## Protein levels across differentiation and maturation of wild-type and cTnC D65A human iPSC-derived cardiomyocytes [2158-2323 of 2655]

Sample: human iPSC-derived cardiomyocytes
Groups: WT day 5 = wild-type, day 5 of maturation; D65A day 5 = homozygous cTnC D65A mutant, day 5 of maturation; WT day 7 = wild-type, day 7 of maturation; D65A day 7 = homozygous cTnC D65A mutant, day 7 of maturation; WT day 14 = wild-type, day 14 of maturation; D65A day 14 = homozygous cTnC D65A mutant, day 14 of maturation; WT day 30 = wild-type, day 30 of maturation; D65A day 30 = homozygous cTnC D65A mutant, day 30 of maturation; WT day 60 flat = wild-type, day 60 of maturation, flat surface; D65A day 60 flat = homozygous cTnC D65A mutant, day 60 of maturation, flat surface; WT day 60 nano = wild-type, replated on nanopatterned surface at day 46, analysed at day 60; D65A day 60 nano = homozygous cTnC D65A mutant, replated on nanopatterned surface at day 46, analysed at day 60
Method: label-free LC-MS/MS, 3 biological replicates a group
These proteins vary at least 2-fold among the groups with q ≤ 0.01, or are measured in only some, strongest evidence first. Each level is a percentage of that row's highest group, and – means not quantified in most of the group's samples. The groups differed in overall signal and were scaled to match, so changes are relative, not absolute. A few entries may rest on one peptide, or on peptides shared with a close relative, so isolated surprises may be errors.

| symbol | name | WT day 5 | D65A day 5 | WT day 7 | D65A day 7 | WT day 14 | D65A day 14 | WT day 30 | D65A day 30 | WT day 60 flat | D65A day 60 flat | WT day 60 nano | D65A day 60 nano |
| --- | --- | --- | --- | --- | --- | --- | --- | --- | --- | --- | --- | --- | --- |
| SP3 | Transcription factor Sp3 | 72 | 100 | 70 | 49 | 53 | 34 | 40 | 18 | 23 | 30 | 31 | – |
| VPS50 | Syndetin | 27 | 55 | 19 | 70 | 29 | 29 | 16 | 66 | 63 | 65 | 69 | 100 |
| MAPRE2 | Microtubule-associated protein RP/EB family member 2 | 29 | 77 | 25 | 26 | 17 | 24 | 56 | 45 | 55 | 49 | 48 | 100 |
| STX5 | Syntaxin-5 | 61 | 100 | 68 | 82 | 44 | 29 | 44 | 16 | 39 | 57 | – | 81 |
| DDX17 | RNA helicase | 65 | 100 | 82 | 94 | 65 | 47 | 31 | 53 | 50 | 39 | 33 | 30 |
| ACTBL2 | Beta-actin-like protein 2 | 77 | 24 | 51 | 25 | 100 | 34 | – | – | 9 | 100 | 27 | 20 |
| C2orf80 | Uncharacterized protein C2orf80 | – | 6 | – | 36 | 100 | 18 | 40 | 7 | 64 | 29 | – | 24 |
| SNRNP200 | U5 small nuclear ribonucleoprotein 200 kDa helicase | 88 | 64 | 100 | 67 | 66 | 46 | 32 | 45 | 30 | 48 | 27 | 25 |
| RPL17 | 60S ribosomal protein L17 | 78 | 100 | 58 | 80 | 47 | 35 | 44 | 34 | 40 | 34 | 38 | 38 |
| KRT18 | Keratin, type I cytoskeletal 18 | 42 | 46 | 41 | 100 | 51 | 48 | 18 | 22 | 20 | 29 | 56 | 39 |
| FKBP5 | Peptidyl-prolyl cis-trans isomerase FKBP5 | 100 | 96 | 78 | 91 | 74 | 75 | 44 | 46 | 36 | 46 | 34 | 32 |
| HCN2 | Potassium/sodium hyperpolarization-activated cyclic nucleotide-gated channel 2 | 18 | 29 | 25 | 47 | 42 | 61 | 100 | 83 | 82 | 56 | 62 | 27 |
| QTRT1 | Queuine tRNA-ribosyltransferase catalytic subunit 1 | 73 | 100 | 86 | 38 | 22 | 39 | 18 | 44 | 27 | 39 | 23 | 92 |
| ESD | S-formylglutathione hydrolase | 37 | 37 | 39 | 42 | 47 | 42 | 74 | 86 | 100 | 69 | 78 | 73 |
| EXOSC10 | Exosome complex component 10 | 100 | 93 | 82 | 84 | 81 | 75 | 32 | 41 | 37 | 94 | 51 | 63 |
| PLCG1 | 1-phosphatidylinositol 4,5-bisphosphate phosphodiesterase gamma-1 | 91 | 88 | 100 | 78 | 69 | 72 | 32 | 37 | 39 | 56 | 52 | 40 |
| VIRMA | Protein virilizer homolog | 65 | 100 | 64 | 64 | 43 | 45 | 29 | 23 | 54 | 20 | 22 | 35 |
| EPHB3 | Ephrin type-B receptor 3 | 24 | 39 | 22 | 61 | 56 | 65 | 50 | 68 | 67 | 96 | 98 | 100 |
| TCOF1 | Treacle protein | 89 | 80 | 100 | 89 | 30 | 53 | 26 | 34 | 24 | 30 | 27 | 23 |
| NT5C | 5'(3')-deoxyribonucleotidase, cytosolic type | 27 | 18 | 37 | 17 | 29 | 45 | 84 | 100 | 43 | 41 | 57 | 58 |
| ASS1 | Argininosuccinate synthase | 69 | 53 | 33 | 20 | 23 | 22 | 21 | 25 | 49 | 91 | 53 | 100 |
| APOO | MICOS complex subunit MIC26 | 18 | 18 | 31 | 17 | 55 | 100 | 43 | 64 | 84 | 94 | 59 | 79 |
| ANP32B | Acidic leucine-rich nuclear phosphoprotein 32 family member B | 100 | 87 | 86 | 80 | 50 | 39 | 71 | 55 | 37 | 39 | 37 | 34 |
| HNRNPAB | Heterogeneous nuclear ribonucleoprotein A/B | 82 | 88 | 100 | 82 | 66 | 46 | 40 | 47 | 37 | 42 | 33 | 29 |
| PCBP1 | Poly(rC)-binding protein 1 | 93 | 100 | 90 | 87 | 57 | 69 | 79 | 61 | 66 | 34 | 61 | 51 |
| ACOT7 | Cytosolic acyl coenzyme A thioester hydrolase | 100 | 92 | 47 | 77 | 50 | 29 | 26 | 25 | 20 | 47 | 60 | 86 |
| NSUN2 | RNA cytosine C(5)-methyltransferase NSUN2 | 100 | 86 | 91 | 94 | 69 | 66 | 36 | 47 | 32 | 44 | 41 | 35 |
| LRSAM1 | E3 ubiquitin-protein ligase LRSAM1 | 34 | 37 | 31 | 44 | 32 | 39 | 66 | 88 | 76 | 100 | 70 | 94 |
| ACTL6A | Actin-like protein 6A | 85 | 100 | 83 | 84 | 59 | 53 | 52 | 45 | 41 | 35 | 49 | 36 |
| RECQL4 | DNA helicase | 97 | 63 | 100 | 53 | 49 | 42 | – | – | – | 19 | – | – |
| RABGGTA | Geranylgeranyl transferase type-2 subunit alpha | 25 | 28 | 25 | 20 | 22 | 46 | 57 | 79 | 61 | 58 | 33 | 100 |
| PEG10 | Retrotransposon-derived protein PEG10 | 71 | 41 | 30 | 27 | 55 | 50 | 72 | 65 | 100 | 47 | 39 | 25 |
| SAP18 | Histone deacetylase complex subunit SAP18 | 81 | 56 | 100 | 51 | 45 | 27 | 35 | 35 | 23 | 22 | 22 | 20 |
| SYMPK | Symplekin | 86 | 98 | 90 | 100 | 77 | 70 | 38 | 32 | 32 | 38 | 28 | 36 |
| CDC37L1 | Hsp90 co-chaperone Cdc37-like 1 | 80 | 100 | 75 | 52 | 40 | 31 | 65 | 43 | 51 | 20 | 53 | 38 |
| SURF1 | SURF1-like protein | – | – | 18 | – | – | 50 | 44 | 33 | 41 | 55 | 89 | 100 |
| XPO5 | Exportin-5 | 97 | 100 | 62 | 80 | 67 | 85 | 30 | 38 | 27 | 47 | 45 | 23 |
| LSS | Lanosterol synthase | 22 | 36 | 35 | 57 | 62 | 79 | 20 | 45 | 45 | 61 | 82 | 100 |
| CPZ | Carboxypeptidase Z | – | – | – | – | 81 | 100 | – | – | – | 11 | – | – |
| NDC80 | Kinetochore protein NDC80 homolog | 93 | 100 | 56 | 40 | 29 | 23 | 33 | 33 | 28 | 32 | 28 | 24 |
| PLEC | Plectin | 27 | 20 | 27 | 21 | 35 | 33 | 56 | 39 | 100 | 62 | 57 | 57 |
| AP5B1 | AP-5 complex subunit beta-1 | 25 | 19 | 37 | 29 | 35 | 43 | 63 | 82 | 34 | 100 | 58 | 29 |
| HEXIM1 | Protein HEXIM1 | 7 | 100 | – | 6 | – | – | 9 | – | – | – | – | – |
| NRDC | Nardilysin | 78 | 93 | 100 | 94 | 39 | 38 | 47 | 53 | 30 | 51 | 43 | 56 |
| SLC3A2 | 4F2 cell-surface antigen heavy chain | 90 | 41 | 100 | 51 | 87 | 64 | 25 | 30 | 22 | 36 | 53 | 26 |
| FKBP14 | Peptidyl-prolyl cis-trans isomerase FKBP14 | 27 | 26 | 50 | 62 | 77 | 71 | 58 | 53 | 44 | 100 | 67 | 73 |
| CCDC117 | Coiled-coil domain-containing protein 117 | 100 | 73 | 63 | 56 | 36 | 34 | 24 | 31 | – | 18 | 19 | 19 |
| FLOT2 | Flotillin-2 | 37 | 33 | 33 | 31 | 49 | 67 | 86 | 53 | 100 | 77 | 70 | 62 |
| FIP1L1 | Pre-mRNA 3'-end-processing factor FIP1 | 92 | 100 | 89 | 58 | 27 | 41 | 58 | 74 | 36 | 20 | 44 | 27 |
| ARPC2 | Actin-related protein 2/3 complex subunit 2 | 46 | 26 | 54 | 36 | 59 | 46 | 79 | 79 | 77 | 100 | 64 | 65 |
| NDUFB9 | NADH dehydrogenase [ubiquinone] 1 beta subcomplex subunit 9 | 20 | 24 | 21 | 23 | 18 | 32 | 96 | 47 | 100 | 20 | 36 | 57 |
| NPR2 | Atrial natriuretic peptide receptor 2 | 23 | 23 | 85 | 18 | 26 | 100 | 97 | 80 | – | 31 | – | – |
| DTNB | Dystrobrevin beta | 100 | 82 | – | 32 | 28 | 48 | – | – | 54 | 22 | – | 23 |
| AHCYL2 | Adenosylhomocysteinase 3 | 100 | 46 | 79 | 42 | 75 | 41 | 19 | 31 | 27 | 29 | 37 | 22 |
| PSME1 | Proteasome activator complex subunit 1 | 29 | 21 | 25 | 25 | 29 | 28 | 56 | 60 | 100 | 40 | 60 | 59 |
| LBR | Delta(14)-sterol reductase LBR | 85 | 76 | 100 | 66 | 59 | 42 | 38 | 47 | 26 | 41 | 28 | 20 |
| CMPK1 | UMP-CMP kinase | 40 | 34 | 47 | 32 | 67 | 41 | 90 | 82 | 66 | 81 | 66 | 100 |
| UBE3C | Ubiquitin-protein ligase E3C | 31 | 29 | 38 | 26 | 43 | 34 | 100 | 68 | 54 | 82 | 58 | 73 |
| GPD2 | Glycerol-3-phosphate dehydrogenase, mitochondrial | 85 | 84 | 45 | 91 | 100 | 44 | 26 | 30 | 42 | 33 | 39 | 43 |
| CORO1B | Coronin-1B | 78 | 100 | 96 | 81 | 71 | 44 | 26 | 59 | 33 | 55 | 45 | 97 |
| SRPK2 | SRSF protein kinase 2 | 98 | 100 | 68 | 72 | 66 | 41 | 53 | 45 | 41 | 28 | 46 | 44 |
| RUSF1 | RUS family member 1 | 25 | 18 | 31 | 26 | 68 | 64 | 69 | 74 | 92 | 100 | 62 | 61 |
| TPR | Nucleoprotein TPR | 86 | 100 | 64 | 85 | 60 | 39 | 52 | 36 | 35 | 32 | 23 | 33 |
| MRPL16 | Large ribosomal subunit protein uL16m | 21 | 21 | 24 | 22 | 31 | 18 | 67 | 60 | 58 | 19 | 100 | 36 |
| PPP1R12A | Protein phosphatase 1 regulatory subunit 12A | 56 | 39 | 37 | 46 | 57 | 56 | 97 | 73 | 98 | 88 | 100 | 94 |
| HAUS2 | HAUS augmin-like complex subunit 2 | 98 | 68 | 100 | 73 | 49 | 41 | 31 | 42 | 26 | 34 | 34 | 21 |
| POLDIP3 | Polymerase delta-interacting protein 3 | 85 | 81 | 100 | 68 | 47 | 55 | 54 | 51 | 40 | 25 | 30 | 30 |
| USP39 | Ubiquitin carboxyl-terminal hydrolase 39 | 83 | 96 | 94 | 100 | 86 | 60 | 34 | 41 | 55 | 52 | 39 | 27 |
| SRRT | Serrate RNA effector molecule homolog | 59 | 100 | 51 | 75 | 45 | 38 | 31 | 32 | 21 | 33 | 22 | 31 |
| LANCL1 | Glutathione S-transferase LANCL1 | 40 | 25 | 32 | 31 | 40 | 49 | 78 | 66 | 91 | 100 | 56 | 63 |
| RNF31 | E3 ubiquitin-protein ligase RNF31 | 18 | 39 | 22 | 19 | 31 | 26 | 100 | 49 | 52 | 51 | 65 | 64 |
| MTX2 | Metaxin-2 | 34 | 33 | 32 | 49 | 59 | 79 | 79 | 80 | 100 | 95 | 78 | 74 |
| WDR5 | WD repeat-containing protein 5 | 100 | 58 | 55 | 61 | 54 | 30 | 44 | 31 | 43 | 57 | 40 | 29 |
| ATP2B1 | Plasma membrane calcium-transporting ATPase 1 | 83 | 70 | 100 | 80 | 99 | 65 | 32 | 50 | 19 | 41 | 32 | 24 |
| METAP1 | Methionine aminopeptidase 1 | 39 | 29 | 57 | 39 | 49 | 63 | 100 | 93 | 71 | 74 | 97 | 69 |
| CRYZL1 | Quinone oxidoreductase-like protein 1 | 27 | 58 | 51 | 45 | 50 | 47 | 100 | 79 | 75 | 66 | 82 | 80 |
| UQCRFS1 | Cytochrome b-c1 complex subunit Rieske, mitochondrial | 22 | 25 | 19 | 35 | 51 | 55 | 65 | 67 | 100 | 56 | 78 | 67 |
| CALU | Calumenin | 33 | 38 | 47 | 47 | 63 | 66 | 67 | 55 | 70 | 78 | 82 | 100 |
| RPL4 | Large ribosomal subunit protein uL4 | 68 | 100 | 47 | 68 | 43 | 29 | 25 | 29 | 31 | 34 | 25 | 39 |
| MRPL24 | Large ribosomal subunit protein uL24m | 23 | 46 | 18 | 48 | 39 | 51 | 45 | 61 | 94 | 93 | 63 | 100 |
| POLR1A | DNA-directed RNA polymerase subunit | 100 | 76 | 93 | 78 | 68 | 72 | 35 | 38 | 52 | 41 | 31 | 64 |
| MEGF6 | Multiple epidermal growth factor-like domains protein 6 | – | – | – | – | 35 | 28 | 25 | 32 | 40 | 100 | – | 43 |
| VPS13B | Intermembrane lipid transfer protein VPS13B | 19 | 20 | 40 | 23 | 48 | 81 | 87 | 71 | 100 | 79 | 50 | 62 |
| NUDT5 | ADP-sugar pyrophosphatase | 44 | 42 | 50 | 56 | 63 | 50 | 100 | 74 | 37 | 22 | 73 | 43 |
| DHX9 | ATP-dependent RNA helicase A | 77 | 100 | 85 | 88 | 45 | 62 | 48 | 53 | 48 | 32 | 56 | 36 |
| CDS2 | Phosphatidate cytidylyltransferase 2 | 37 | 28 | 35 | 33 | 57 | 89 | 48 | 52 | 52 | 100 | 63 | 59 |
| EEA1 | Early endosome antigen 1 | 25 | 40 | 27 | 57 | 52 | 40 | 84 | 100 | 54 | 61 | 51 | 77 |
| PUM2 | Pumilio homolog 2 | 60 | 100 | 19 | 50 | 39 | 21 | – | 15 | 7 | 26 | 16 | 48 |
| UCHL1 | Ubiquitin carboxyl-terminal hydrolase isozyme L1 | 100 | 76 | 100 | 43 | 39 | 21 | 65 | 86 | 22 | 54 | 50 | 82 |
| VIM | Vimentin | 32 | 71 | 77 | 100 | 56 | 43 | 56 | 82 | 27 | 49 | 70 | 100 |
| TCHP | Trichoplein keratin filament-binding protein | 100 | 45 | 86 | 91 | 98 | 27 | 74 | 23 | 52 | – | 24 | 58 |
| FLII | Protein flightless-1 homolog | 49 | 25 | 44 | 46 | 49 | 56 | 100 | 84 | 81 | 68 | 92 | 78 |
| CPSF3 | Cleavage and polyadenylation specificity factor subunit 3 | 81 | 100 | 65 | 68 | 43 | 29 | 37 | 34 | 20 | 24 | 20 | 26 |
| DST | Dystonin | 32 | 26 | 35 | 43 | 100 | 63 | 75 | 74 | 97 | 68 | 95 | 70 |
| NUBP1 | Cytosolic Fe-S cluster assembly factor NUBP1 | 32 | 25 | 51 | 38 | 38 | 87 | 89 | 100 | 90 | 68 | 95 | 72 |
| PBDC1 | Protein PBDC1 | 79 | 100 | 82 | 84 | 54 | 46 | 58 | 49 | 49 | 38 | 52 | 49 |
| HYOU1 | Hypoxia up-regulated protein 1 | 79 | 70 | 100 | 94 | 69 | 62 | 35 | 41 | 36 | 57 | 48 | 53 |
| OGA | Protein O-GlcNAcase | 89 | 97 | 63 | 100 | 66 | 59 | 50 | 43 | 37 | 26 | 37 | 33 |
| PEX13 | Peroxisomal membrane protein PEX13 | 15 | 17 | 18 | 80 | 15 | 37 | 100 | 30 | – | – | 24 | 25 |
| MAVS | Mitochondrial antiviral-signaling protein | 36 | 34 | 31 | 33 | 44 | 69 | 43 | 73 | 90 | 100 | 65 | 97 |
| ILKAP | Integrin-linked kinase-associated serine/threonine phosphatase 2C | 100 | 89 | 91 | 81 | 56 | 61 | 30 | 58 | 33 | 41 | 40 | 36 |
| SLC20A2 | Sodium-dependent phosphate transporter 2 | 26 | – | – | – | – | 20 | 100 | 8 | – | – | 47 | 39 |
| PDCL3 | Phosducin-like protein 3 | 65 | 83 | 78 | 100 | 48 | 45 | 75 | 78 | 19 | 49 | 54 | 57 |
| HLCS | Biotin--protein ligase | 57 | 85 | 67 | 83 | 89 | 19 | 96 | 100 | 22 | 80 | 66 | 89 |
| SEPTIN7 | Septin-7 | 46 | 34 | 47 | 48 | 61 | 58 | 100 | 78 | 95 | 86 | 73 | 90 |
| RBM15 | RNA-binding protein 15 | 97 | 100 | 59 | 93 | 51 | 56 | 60 | 42 | 53 | 23 | 32 | 38 |
| RNF126 | RING-type E3 ubiquitin transferase | – | 100 | – | – | – | – | – | – | – | – | – | 14 |
| DHX38 | Pre-mRNA-splicing factor ATP-dependent RNA helicase PRP16 | 100 | 87 | 89 | 82 | 80 | 68 | 33 | 30 | 63 | 46 | 25 | 19 |
| DHX30 | RNA helicase | 62 | 100 | 67 | 77 | 32 | 47 | 23 | 27 | 26 | 26 | 21 | 43 |
| NUP93 | Nuclear pore complex protein Nup93 | 64 | 89 | 100 | 76 | 49 | 43 | 33 | 41 | 28 | 27 | 45 | 40 |
| RNF181 | E3 ubiquitin-protein ligase RNF181 | 29 | 37 | 25 | 63 | 32 | – | 100 | 79 | – | 24 | – | 47 |
| MTM1 | Myotubularin | 37 | 27 | 33 | 43 | 89 | 58 | – | 19 | – | 81 | 84 | 100 |
| ITGA5 | Integrin alpha-5 | 65 | 53 | 76 | 51 | 100 | 68 | 80 | 31 | 46 | 25 | 51 | 22 |
| APIP | Methylthioribulose-1-phosphate dehydratase | 74 | 100 | 67 | 63 | 62 | 63 | 44 | 23 | 40 | 33 | 54 | 42 |
| CPNE1 | Copine-1 | 36 | 50 | 48 | 48 | 91 | 78 | 74 | 83 | 93 | 86 | 88 | 100 |
| DMPK | Myotonin-protein kinase | – | – | – | – | 10 | 7 | 70 | 21 | 100 | 11 | 38 | 33 |
| SLK | STE20-like serine/threonine-protein kinase | 28 | 22 | 38 | 32 | 38 | 46 | 100 | 91 | 82 | 50 | 81 | 55 |
| MYO6 | Unconventional myosin-6 | 78 | 55 | 93 | 64 | 100 | 88 | 55 | 44 | 25 | 21 | 54 | 37 |
| IMPDH2 | Inosine-5'-monophosphate dehydrogenase 2 | 100 | 88 | 80 | 86 | 74 | 63 | 33 | 36 | 48 | 51 | 30 | 34 |
| USP15 | Ubiquitin carboxyl-terminal hydrolase 15 | 33 | 29 | 53 | 36 | 40 | 67 | 78 | 98 | 61 | 63 | 100 | 52 |
| HYAL2 | Hyaluronidase-2 | 18 | 16 | 27 | 30 | – | 66 | – | 19 | – | 83 | – | 100 |
| H1-0 | Histone H1.0 | 23 | 23 | 28 | 34 | 66 | 69 | 49 | 30 | 100 | 59 | 58 | 24 |
| SNX7 | Sorting nexin-7 | 48 | 67 | 100 | 43 | 79 | 61 | 28 | 46 | 24 | 60 | 44 | 43 |
| A0A669KAX9 | Ribosomal_L2_C domain-containing protein | 29 | 33 | 22 | 35 | 28 | 47 | 49 | 38 | 56 | 66 | 49 | 100 |
| GFPT1 | Glutamine--fructose-6-phosphate aminotransferase [isomerizing] 1 | 70 | 79 | 74 | 67 | 100 | 30 | 49 | 24 | 31 | 37 | 45 | 30 |
| GGACT | Gamma-glutamylaminecyclotransferase | 27 | – | – | 65 | 63 | – | 59 | 100 | 22 | 50 | – | – |
| DNAJA3 | DnaJ homolog subfamily A member 3, mitochondrial | 40 | 24 | 34 | 38 | 45 | 67 | 39 | 66 | 100 | 74 | 85 | 71 |
| CCDC47 | PAT complex subunit CCDC47 | 98 | 56 | 100 | 79 | 90 | 61 | 62 | 33 | 48 | 44 | 54 | 62 |
| TACO1 | Translational activator of cytochrome c oxidase 1 | 34 | 26 | 30 | 28 | 33 | 39 | 69 | 58 | 72 | 72 | 100 | 69 |
| MED12 | Mediator of RNA polymerase II transcription subunit 12 | 100 | 83 | 81 | 52 | 41 | 23 | 70 | 77 | 89 | 62 | 44 | 29 |
| CTSZ | Cathepsin Z | 23 | 50 | 28 | 50 | 53 | 55 | 80 | 69 | 67 | 65 | 100 | 87 |
| AMOT | Angiomotin | 20 | 95 | 45 | 100 | 51 | 25 | 23 | – | 27 | – | – | – |
| MUL1 | Mitochondrial ubiquitin ligase activator of NFKB 1 | 24 | 33 | 20 | 23 | 38 | 55 | 71 | 73 | 100 | 64 | 63 | 46 |
| FKBP10 | Peptidyl-prolyl cis-trans isomerase FKBP10 | 49 | 40 | 100 | 56 | 56 | 41 | 43 | 62 | 22 | 82 | 50 | 60 |
| COQ8B | Atypical kinase COQ8B, mitochondrial | 54 | 37 | 40 | 24 | 23 | 49 | 67 | 94 | 100 | 85 | 56 | 69 |
| SDE2 | Splicing regulator SDE2 | 54 | 100 | 22 | 68 | – | – | – | – | – | – | – | – |
| PTN | Pleiotrophin | – | – | – | – | – | – | – | – | – | 100 | – | 20 |
| DUSP23 | Dual specificity protein phosphatase 23 | 85 | 45 | 100 | 92 | 59 | 53 | 43 | 59 | 29 | 49 | 61 | 36 |
| UNC119 | Protein unc-119 homolog A | 96 | 46 | 100 | 55 | 46 | 32 | 30 | 32 | 32 | 23 | 39 | 22 |
| SCP2 | Sterol carrier protein 2 | 46 | 35 | 46 | 33 | 64 | 69 | 42 | 51 | 48 | 70 | 58 | 100 |
| HIBCH | 3-hydroxyisobutyryl-CoA hydrolase, mitochondrial | 36 | 44 | 39 | 52 | 67 | 74 | 52 | 62 | 100 | 85 | 71 | 81 |
| TAF9B | Transcription initiation factor TFIID subunit 9B | 44 | 100 | 58 | 35 | 31 | 41 | 30 | 22 | 46 | – | 31 | 15 |
| LGALSL | Galectin-related protein | 100 | 90 | 67 | 60 | 87 | 37 | 49 | 49 | 25 | 31 | 61 | 60 |
| UBE2B | Ubiquitin-conjugating enzyme E2 B | 25 | 42 | 25 | 42 | 43 | 40 | 67 | 59 | 85 | 100 | 48 | 74 |
| UBE2K | Ubiquitin-conjugating enzyme E2 K | 100 | 70 | 94 | 63 | 63 | 40 | 56 | 40 | 41 | 37 | 43 | 48 |
| PRMT1 | Protein arginine N-methyltransferase 1 | 82 | 60 | 100 | 48 | 35 | 34 | 44 | 53 | 28 | 31 | 39 | 34 |
| BCKDK | Branched-chain alpha-ketoacid dehydrogenase kinase | 40 | 29 | 49 | 43 | 95 | 100 | 84 | 50 | 94 | 90 | 74 | 84 |
| KIF21A | Kinesin-like protein KIF21A | 26 | 37 | 65 | 63 | 76 | 96 | 86 | 88 | 73 | 62 | 86 | 100 |
| TMEM128 | Transmembrane protein 128 | 13 | 100 | – | 60 | 18 | – | – | – | – | – | – | – |
| PARP1 | Poly [ADP-ribose] polymerase 1 | 78 | 100 | 73 | 90 | 81 | 55 | 82 | 45 | 79 | 43 | 51 | 29 |
| WDR1 | WD repeat-containing protein 1 | 41 | 48 | 50 | 62 | 48 | 48 | 97 | 75 | 80 | 71 | 82 | 100 |
| TIMM44 | Mitochondrial import inner membrane translocase subunit TIM44 | 24 | 25 | 46 | 36 | 41 | 77 | 44 | 76 | 71 | 51 | 100 | 81 |
| HNRNPA0 | Heterogeneous nuclear ribonucleoprotein A0 | 100 | 53 | 95 | 82 | 44 | 45 | 28 | 36 | 41 | 32 | 33 | 27 |
| TRABD | TraB domain-containing protein | 96 | 71 | 100 | 79 | 73 | 84 | 26 | 42 | 37 | 54 | 55 | 31 |
| SMPDL3B | Acid sphingomyelinase-like phosphodiesterase 3b | 31 | 27 | 61 | 39 | 47 | 52 | 100 | 84 | 89 | 46 | 60 | 66 |
| GNAI2 | Guanine nucleotide-binding protein G(i) subunit alpha-2 | 38 | 33 | 23 | 26 | 49 | 64 | 56 | 36 | 100 | 79 | 56 | 71 |
| SRPRA | Signal recognition particle receptor subunit alpha | 33 | 32 | 58 | 57 | 76 | 58 | 70 | 54 | 100 | 80 | 78 | 76 |
| GTF2E2 | Transcription initiation factor IIE subunit beta | 60 | 86 | 100 | 90 | 52 | 37 | 27 | 46 | 23 | 30 | 61 | 28 |
| RRBP1 | Ribosome-binding protein 1 | 87 | 100 | 55 | 77 | 50 | 38 | 46 | 37 | 29 | 52 | 31 | 42 |
| BRPF3 | Bromodomain and PHD finger-containing protein 3 | 96 | 74 | 100 | 44 | 32 | 36 | 40 | 47 | 26 | 26 | 28 | 29 |
| GNAS | Guanine nucleotide-binding protein G(s) subunit alpha isoforms XLas | 25 | 39 | 26 | 39 | 69 | 71 | 44 | 28 | 100 | 73 | 77 | 36 |
| HDAC2 | Histone deacetylase 2 | 100 | 81 | 62 | 82 | 52 | 30 | 39 | 28 | 34 | 33 | 25 | 24 |
| NUP214 | Nuclear pore complex protein Nup214 | 56 | 91 | 54 | 100 | 49 | 45 | 27 | 37 | 26 | 37 | 22 | 48 |
| ADD3 | Gamma-adducin | 35 | 40 | 57 | 33 | 62 | 63 | 71 | 100 | 62 | 57 | 72 | 62 |
| POLR2C | DNA-directed RNA polymerase II subunit RPB3 | 92 | 100 | 96 | 68 | 63 | 56 | 58 | 49 | 45 | 60 | 32 | 30 |
| GTF2F2 | General transcription factor IIF subunit 2 | 88 | 80 | 100 | 80 | 81 | 51 | 41 | 53 | 23 | 69 | 46 | 59 |